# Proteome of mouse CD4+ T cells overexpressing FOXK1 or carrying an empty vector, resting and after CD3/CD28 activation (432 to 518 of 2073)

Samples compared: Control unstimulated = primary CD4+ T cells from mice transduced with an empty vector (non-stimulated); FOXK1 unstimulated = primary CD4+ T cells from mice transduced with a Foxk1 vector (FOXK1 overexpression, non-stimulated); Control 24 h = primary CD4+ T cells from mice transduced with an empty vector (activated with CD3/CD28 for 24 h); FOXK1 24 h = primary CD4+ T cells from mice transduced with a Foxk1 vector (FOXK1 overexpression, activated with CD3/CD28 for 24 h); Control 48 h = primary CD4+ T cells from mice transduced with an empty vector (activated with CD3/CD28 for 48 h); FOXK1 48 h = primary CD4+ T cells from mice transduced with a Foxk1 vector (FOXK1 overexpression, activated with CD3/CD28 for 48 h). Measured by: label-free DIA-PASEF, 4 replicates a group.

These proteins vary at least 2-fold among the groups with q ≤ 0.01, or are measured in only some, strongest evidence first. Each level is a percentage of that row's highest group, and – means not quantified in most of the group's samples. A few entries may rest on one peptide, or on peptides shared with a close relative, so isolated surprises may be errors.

Transcription factor E2F8 (E2f8): Control unstimulated = 65, FOXK1 unstimulated = 100, Control 24 h = 38, FOXK1 24 h = 69, Control 48 h = 29, FOXK1 48 h = 59; Thymidylate kinase (Dtymk): Control unstimulated = 100, FOXK1 unstimulated = 79, Control 24 h = 64, FOXK1 24 h = 45, Control 48 h = 57, FOXK1 48 h = 44; Protein tyrosine phosphatase, non-receptor type 18 (Ptpn18): Control unstimulated = 100, FOXK1 unstimulated = 83, Control 24 h = 31, FOXK1 24 h = 39, Control 48 h = 30, FOXK1 48 h = 35; Protein YIPF6 (Yipf6): Control unstimulated = 36, FOXK1 unstimulated = 41, Control 24 h = 66, FOXK1 24 h = 83, Control 48 h = 76, FOXK1 48 h = 100; Guanine nucleotide-binding protein G(q) subunit alpha (Gnaq): Control unstimulated = 32, FOXK1 unstimulated = 41, Control 24 h = 51, FOXK1 24 h = 88, Control 48 h = 56, FOXK1 48 h = 100; G1/S-specific cyclin-D3 (Ccnd3): Control unstimulated = 36, FOXK1 unstimulated = 26, Control 24 h = 67, FOXK1 24 h = 58, Control 48 h = 100, FOXK1 48 h = 63; 3-keto-steroid reductase/17-beta-hydroxysteroid dehydrogenase 7 (Hsd17b7): Control unstimulated = 36, FOXK1 unstimulated = 43, Control 24 h = 51, FOXK1 24 h = 55, Control 48 h = 78, FOXK1 48 h = 100; Carboxypeptidase Q (Cpq): Control unstimulated = 88, FOXK1 unstimulated = 100, Control 24 h = 64, FOXK1 24 h = 39, Control 48 h = 33, FOXK1 48 h = 22; Rho GTPase activating protein 45 (Arhgap45): Control unstimulated = 97, FOXK1 unstimulated = 100, Control 24 h = 50, FOXK1 24 h = 51, Control 48 h = 37, FOXK1 48 h = 47; Unconventional myosin-XIX (Myo19): Control unstimulated = 28, FOXK1 unstimulated = 35, Control 24 h = 58, FOXK1 24 h = 66, Control 48 h = 93, FOXK1 48 h = 100; Peroxisomal membrane protein PEX13 (Pex13): Control unstimulated = 37, FOXK1 unstimulated = 43, Control 24 h = 78, FOXK1 24 h = 80, Control 48 h = 100, FOXK1 48 h = 94; Nuclear factor of activated T-cells 5 (Nfat5): Control unstimulated = 35, FOXK1 unstimulated = 43, Control 24 h = 87, FOXK1 24 h = 100, Control 48 h = 91, FOXK1 48 h = 82; Large ribosomal subunit protein uL30-like 1 (Rpl7l1): Control unstimulated = 36, FOXK1 unstimulated = 40, Control 24 h = 82, FOXK1 24 h = 84, Control 48 h = 100, FOXK1 48 h = 89; 2-5A-dependent ribonuclease (Rnasel): Control unstimulated = 100, FOXK1 unstimulated = 88, Control 24 h = 54, FOXK1 24 h = 37, Control 48 h = 46, FOXK1 48 h = 30; Thioredoxin domain-containing protein 15 (Txndc15): Control unstimulated = 35, FOXK1 unstimulated = 38, Control 24 h = 72, FOXK1 24 h = 74, Control 48 h = 100, FOXK1 48 h = 85; Protein disulfide isomerase Creld2 (Creld2): Control unstimulated = 37, FOXK1 unstimulated = 40, Control 24 h = 75, FOXK1 24 h = 86, Control 48 h = 100, FOXK1 48 h = 93; RAS protein activator like-3 (Rasal3): Control unstimulated = 100, FOXK1 unstimulated = 76, Control 24 h = 55, FOXK1 24 h = 44, Control 48 h = 58, FOXK1 48 h = 45; Rho guanine nucleotide exchange factor (GEF) 1 (Arhgef1): Control unstimulated = 100, FOXK1 unstimulated = 89, Control 24 h = 59, FOXK1 24 h = 51, Control 48 h = 48, FOXK1 48 h = 45; Heme oxygenase 1 (Hmox1): Control unstimulated = 19, FOXK1 unstimulated = 25, Control 24 h = 49, FOXK1 24 h = 53, Control 48 h = 100, FOXK1 48 h = 51.
Phosphatidylinositol 5-phosphate 4-kinase type-2 alpha (Pip4k2a): Control unstimulated = 98, FOXK1 unstimulated = 100, Control 24 h = 63, FOXK1 24 h = 52, Control 48 h = 44, FOXK1 48 h = 43; Cyclin-dependent kinase 4 (Cdk4): Control unstimulated = 38, FOXK1 unstimulated = 37, Control 24 h = 76, FOXK1 24 h = 82, Control 48 h = 100, FOXK1 48 h = 91; ATP-dependent RNA helicase DDX24 (Ddx24): Control unstimulated = 43, FOXK1 unstimulated = 50, Control 24 h = 75, FOXK1 24 h = 84, Control 48 h = 91, FOXK1 48 h = 100; Cytohesin-4 (Cyth4): Control unstimulated = 100, FOXK1 unstimulated = 77, Control 24 h = 44, FOXK1 24 h = 45, Control 48 h = 43, FOXK1 48 h = 51; Platelet-activating factor acetylhydrolase IB subunit alpha1 (Pafah1b3): Control unstimulated = 100, FOXK1 unstimulated = 94, Control 24 h = 55, FOXK1 24 h = 40, Control 48 h = 52, FOXK1 48 h = 33; Cardiolipin synthase (CMP-forming) (Crls1): Control unstimulated = 31, FOXK1 unstimulated = 26, Control 24 h = 49, FOXK1 24 h = 61, Control 48 h = 86, FOXK1 48 h = 100; BOS complex subunit NCLN (Ncln): Control unstimulated = 39, FOXK1 unstimulated = 41, Control 24 h = 74, FOXK1 24 h = 75, Control 48 h = 86, FOXK1 48 h = 100; Phosphatidylinositol N-acetylglucosaminyltransferase subunit Q (Pigq): Control unstimulated = 17, FOXK1 unstimulated = 28, Control 24 h = 62, FOXK1 24 h = 76, Control 48 h = 87, FOXK1 48 h = 100; Coronin-7 (Coro7): Control unstimulated = 100, FOXK1 unstimulated = 97, Control 24 h = 51, FOXK1 24 h = 49, Control 48 h = 45, FOXK1 48 h = 47; Broad substrate specificity ATP-binding cassette transporter ABCG2 (Abcg2): Control unstimulated = 23, FOXK1 unstimulated = 36, Control 24 h = 32, FOXK1 24 h = 46, Control 48 h = 69, FOXK1 48 h = 100; Insulin-like growth factor 2 (Igf2): Control unstimulated = 83, FOXK1 unstimulated = 100, Control 24 h = 50, FOXK1 24 h = 27, Control 48 h = 34, FOXK1 48 h = 13; Sphingosine 1-phosphate receptor 1 (S1pr1): Control unstimulated = 70, FOXK1 unstimulated = 100, Control 24 h = –, FOXK1 24 h = –, Control 48 h = 26, FOXK1 48 h = 20; OX-2 membrane glycoprotein (Cd200): Control unstimulated = 34, FOXK1 unstimulated = 36, Control 24 h = 100, FOXK1 24 h = 72, Control 48 h = 86, FOXK1 48 h = 59; Ceramide synthase 2 (Cers2): Control unstimulated = 43, FOXK1 unstimulated = 48, Control 24 h = 79, FOXK1 24 h = 80, Control 48 h = 90, FOXK1 48 h = 100; Neutrophil cytosol factor 1 (Ncf1): Control unstimulated = 100, FOXK1 unstimulated = 70, Control 24 h = 60, FOXK1 24 h = 37, Control 48 h = 43, FOXK1 48 h = 41; Acyl-coenzyme A thioesterase 13 (Acot13): Control unstimulated = 100, FOXK1 unstimulated = 66, Control 24 h = 85, FOXK1 24 h = 37, Control 48 h = 52, FOXK1 48 h = 17; Proteasome subunit beta type-5 (Psmb5): Control unstimulated = 48, FOXK1 unstimulated = 43, Control 24 h = 100, FOXK1 24 h = 100, Control 48 h = 75, FOXK1 48 h = 68; Receptor-type tyrosine-protein phosphatase kappa (Ptprk): Control unstimulated = –, FOXK1 unstimulated = –, Control 24 h = 15, FOXK1 24 h = 37, Control 48 h = 25, FOXK1 48 h = 100; Squalene synthase (Fdft1): Control unstimulated = 49, FOXK1 unstimulated = 35, Control 24 h = 71, FOXK1 24 h = 58, Control 48 h = 100, FOXK1 48 h = 66.
60S ribosomal export protein NMD3 (Nmd3): Control unstimulated = 42, FOXK1 unstimulated = 44, Control 24 h = 80, FOXK1 24 h = 95, Control 48 h = 83, FOXK1 48 h = 100; Ribosomal biogenesis factor (Rbis): Control unstimulated = 26, FOXK1 unstimulated = 25, Control 24 h = 81, FOXK1 24 h = 100, Control 48 h = 89, FOXK1 48 h = 84; Isochorismatase domain-containing protein 1 (Isoc1): Control unstimulated = 78, FOXK1 unstimulated = 100, Control 24 h = 50, FOXK1 24 h = 63, Control 48 h = 39, FOXK1 48 h = 49; Annexin A5 (Anxa5): Control unstimulated = 100, FOXK1 unstimulated = 98, Control 24 h = 53, FOXK1 24 h = 47, Control 48 h = 37, FOXK1 48 h = 34; Procollagen galactosyltransferase 1 (Colgalt1): Control unstimulated = 45, FOXK1 unstimulated = 39, Control 24 h = 83, FOXK1 24 h = 67, Control 48 h = 100, FOXK1 48 h = 74; Chitobiosyldiphosphodolichol beta-mannosyltransferase (Alg1): Control unstimulated = 28, FOXK1 unstimulated = 39, Control 24 h = 57, FOXK1 24 h = 71, Control 48 h = 80, FOXK1 48 h = 100; Cytidine monophosphate-N-acetylneuraminic acid hydroxylase (Cmah): Control unstimulated = 100, FOXK1 unstimulated = 77, Control 24 h = 41, FOXK1 24 h = 34, Control 48 h = 20, FOXK1 48 h = 23; T-cell surface glycoprotein CD3 zeta chain (Cd247): Control unstimulated = 100, FOXK1 unstimulated = 91, Control 24 h = 46, FOXK1 24 h = 49, Control 48 h = 43, FOXK1 48 h = 48; Tight junction protein 2 (Tjp2): Control unstimulated = 34, FOXK1 unstimulated = 36, Control 24 h = 65, FOXK1 24 h = 96, Control 48 h = 81, FOXK1 48 h = 100; PC4 and SFRS1-interacting protein (Psip1): Control unstimulated = 100, FOXK1 unstimulated = 82, Control 24 h = 63, FOXK1 24 h = 53, Control 48 h = 48, FOXK1 48 h = 36; Palmitoyl-protein thioesterase 1 (Ppt1): Control unstimulated = 97, FOXK1 unstimulated = 100, Control 24 h = 41, FOXK1 24 h = 44, Control 48 h = 44, FOXK1 48 h = 44; Protein ZNRD2 (Znrd2): Control unstimulated = 26, FOXK1 unstimulated = 46, Control 24 h = 68, FOXK1 24 h = 72, Control 48 h = 100, FOXK1 48 h = 55; NK13 (Serpinb6b): Control unstimulated = 47, FOXK1 unstimulated = 41, Control 24 h = 96, FOXK1 24 h = 57, Control 48 h = 100, FOXK1 48 h = 42; Sideroflexin-3 (Sfxn3): Control unstimulated = 80, FOXK1 unstimulated = 56, Control 24 h = 100, FOXK1 24 h = 54, Control 48 h = 79, FOXK1 48 h = 37; Ornithine aminotransferase, mitochondrial (Oat): Control unstimulated = 48, FOXK1 unstimulated = 43, Control 24 h = 73, FOXK1 24 h = 60, Control 48 h = 100, FOXK1 48 h = 77; Ganglioside GM2 activator (Gm2a): Control unstimulated = 100, FOXK1 unstimulated = 79, Control 24 h = 50, FOXK1 24 h = 32, Control 48 h = 29, FOXK1 48 h = 19; Tripartite motif-containing protein 14 (Trim14): Control unstimulated = 100, FOXK1 unstimulated = 73, Control 24 h = 62, FOXK1 24 h = 39, Control 48 h = 46, FOXK1 48 h = 37; WAS/WASL-interacting protein family member 1 (Wipf1): Control unstimulated = 100, FOXK1 unstimulated = 91, Control 24 h = 46, FOXK1 24 h = 39, Control 48 h = 40, FOXK1 48 h = 32; Tetraspanin-13 (Tspan13): Control unstimulated = 29, FOXK1 unstimulated = 38, Control 24 h = 71, FOXK1 24 h = 83, Control 48 h = 100, FOXK1 48 h = 84.
ATP-dependent RNA helicase DDX54 (Ddx54): Control unstimulated = 40, FOXK1 unstimulated = 42, Control 24 h = 82, FOXK1 24 h = 89, Control 48 h = 99, FOXK1 48 h = 100; Polypeptide N-acetylgalactosaminyltransferase 3 (Galnt3): Control unstimulated = 28, FOXK1 unstimulated = 25, Control 24 h = 38, FOXK1 24 h = 60, Control 48 h = 57, FOXK1 48 h = 100; Guanylate-binding protein 7 (Gbp7): Control unstimulated = 100, FOXK1 unstimulated = 87, Control 24 h = 59, FOXK1 24 h = 66, Control 48 h = 42, FOXK1 48 h = 58; SLAM family member 7 (Slamf7): Control unstimulated = 32, FOXK1 unstimulated = 43, Control 24 h = 69, FOXK1 24 h = 95, Control 48 h = 100, FOXK1 48 h = 87; Regulator of G-protein signaling 14 (Rgs14): Control unstimulated = 94, FOXK1 unstimulated = 100, Control 24 h = 46, FOXK1 24 h = 41, Control 48 h = 41, FOXK1 48 h = 45; Disintegrin and metalloproteinase domain-containing protein 10 (Adam10): Control unstimulated = 47, FOXK1 unstimulated = 42, Control 24 h = 100, FOXK1 24 h = 88, Control 48 h = 98, FOXK1 48 h = 71; FMR1 autosomal homolog 2 (Fxr2): Control unstimulated = 42, FOXK1 unstimulated = 50, Control 24 h = 72, FOXK1 24 h = 81, Control 48 h = 91, FOXK1 48 h = 100; Structural maintenance of chromosomes flexible hinge domain-containing protein 1 (Smchd1): Control unstimulated = 100, FOXK1 unstimulated = 87, Control 24 h = 60, FOXK1 24 h = 49, Control 48 h = 51, FOXK1 48 h = 47; Class E basic helix-loop-helix protein 40 (Bhlhe40): Control unstimulated = –, FOXK1 unstimulated = 29, Control 24 h = 69, FOXK1 24 h = 100, Control 48 h = 81, FOXK1 48 h = 100; Tartrate-resistant acid phosphatase type 5 (Acp5): Control unstimulated = 100, FOXK1 unstimulated = 85, Control 24 h = 41, FOXK1 24 h = 37, Control 48 h = 29, FOXK1 48 h = 35; Small ubiquitin-related modifier 3 (Sumo3): Control unstimulated = 100, FOXK1 unstimulated = 85, Control 24 h = 50, FOXK1 24 h = 59, Control 48 h = 35, FOXK1 48 h = 47; Peroxiredoxin-6 (Prdx6): Control unstimulated = 100, FOXK1 unstimulated = 87, Control 24 h = 72, FOXK1 24 h = 56, Control 48 h = 54, FOXK1 48 h = 39; DNA-binding protein SATB1 (Satb1): Control unstimulated = 100, FOXK1 unstimulated = 74, Control 24 h = 70, FOXK1 24 h = 44, Control 48 h = 82, FOXK1 48 h = 48; ATP-binding cassette sub-family D member 1 (Abcd1): Control unstimulated = 92, FOXK1 unstimulated = 100, Control 24 h = 50, FOXK1 24 h = 43, Control 48 h = 42, FOXK1 48 h = 50; Retinoblastoma-like protein 1 (Rbl1): Control unstimulated = 96, FOXK1 unstimulated = 100, Control 24 h = 53, FOXK1 24 h = 52, Control 48 h = 43, FOXK1 48 h = 48; Centrosomal protein of 97 kDa (Cep97): Control unstimulated = 100, FOXK1 unstimulated = 78, Control 24 h = 56, FOXK1 24 h = 41, Control 48 h = 40, FOXK1 48 h = 33; C-X-C chemokine receptor type 4 (Cxcr4): Control unstimulated = 74, FOXK1 unstimulated = 100, Control 24 h = 24, FOXK1 24 h = 25, Control 48 h = 31, FOXK1 48 h = 26; Phosphatidylinositol 3-kinase regulatory subunit alpha (Pik3r1): Control unstimulated = 100, FOXK1 unstimulated = 100, Control 24 h = 61, FOXK1 24 h = 67, Control 48 h = 45, FOXK1 48 h = 71; Carbohydrate sulfotransferase 11 (Chst11): Control unstimulated = –, FOXK1 unstimulated = –, Control 24 h = 25, FOXK1 24 h = 50, Control 48 h = 54, FOXK1 48 h = 100.
Tyrosine--tRNA ligase, mitochondrial (Yars2): Control unstimulated = 46, FOXK1 unstimulated = 46, Control 24 h = 73, FOXK1 24 h = 76, Control 48 h = 96, FOXK1 48 h = 100; Protein zer-1 homolog (Zer1): Control unstimulated = 100, FOXK1 unstimulated = 87, Control 24 h = 42, FOXK1 24 h = 35, Control 48 h = 35, FOXK1 48 h = 32; Ribosome quality control complex subunit TCF25 (Tcf25): Control unstimulated = 42, FOXK1 unstimulated = 54, Control 24 h = 75, FOXK1 24 h = 100, Control 48 h = 94, FOXK1 48 h = 98; Protein SCO2 homolog, mitochondrial (Sco2): Control unstimulated = 52, FOXK1 unstimulated = 45, Control 24 h = 92, FOXK1 24 h = 92, Control 48 h = 99, FOXK1 48 h = 100; CD70 antigen (Cd70): Control unstimulated = –, FOXK1 unstimulated = –, Control 24 h = 34, FOXK1 24 h = 76, Control 48 h = 47, FOXK1 48 h = 100; Signal recognition particle receptor subunit alpha (Srpra): Control unstimulated = 48, FOXK1 unstimulated = 42, Control 24 h = 91, FOXK1 24 h = 84, Control 48 h = 100, FOXK1 48 h = 78; LanC-like protein 3 (Lancl3): Control unstimulated = 25, FOXK1 unstimulated = 34, Control 24 h = 94, FOXK1 24 h = 100, Control 48 h = 67, FOXK1 48 h = 68; Formin-like protein 1 (Fmnl1): Control unstimulated = 99, FOXK1 unstimulated = 100, Control 24 h = 50, FOXK1 24 h = 52, Control 48 h = 45, FOXK1 48 h = 50; OTU domain-containing protein 5 (Otud5): Control unstimulated = 34, FOXK1 unstimulated = 35, Control 24 h = 96, FOXK1 24 h = 90, Control 48 h = 100, FOXK1 48 h = 81; SLAM family member 6 (Slamf6): Control unstimulated = 100, FOXK1 unstimulated = 90, Control 24 h = 57, FOXK1 24 h = 46, Control 48 h = 39, FOXK1 48 h = 27; Endonuclease 8-like 3 (Neil3): Control unstimulated = 65, FOXK1 unstimulated = 100, Control 24 h = 31, FOXK1 24 h = 44, Control 48 h = 27, FOXK1 48 h = 44.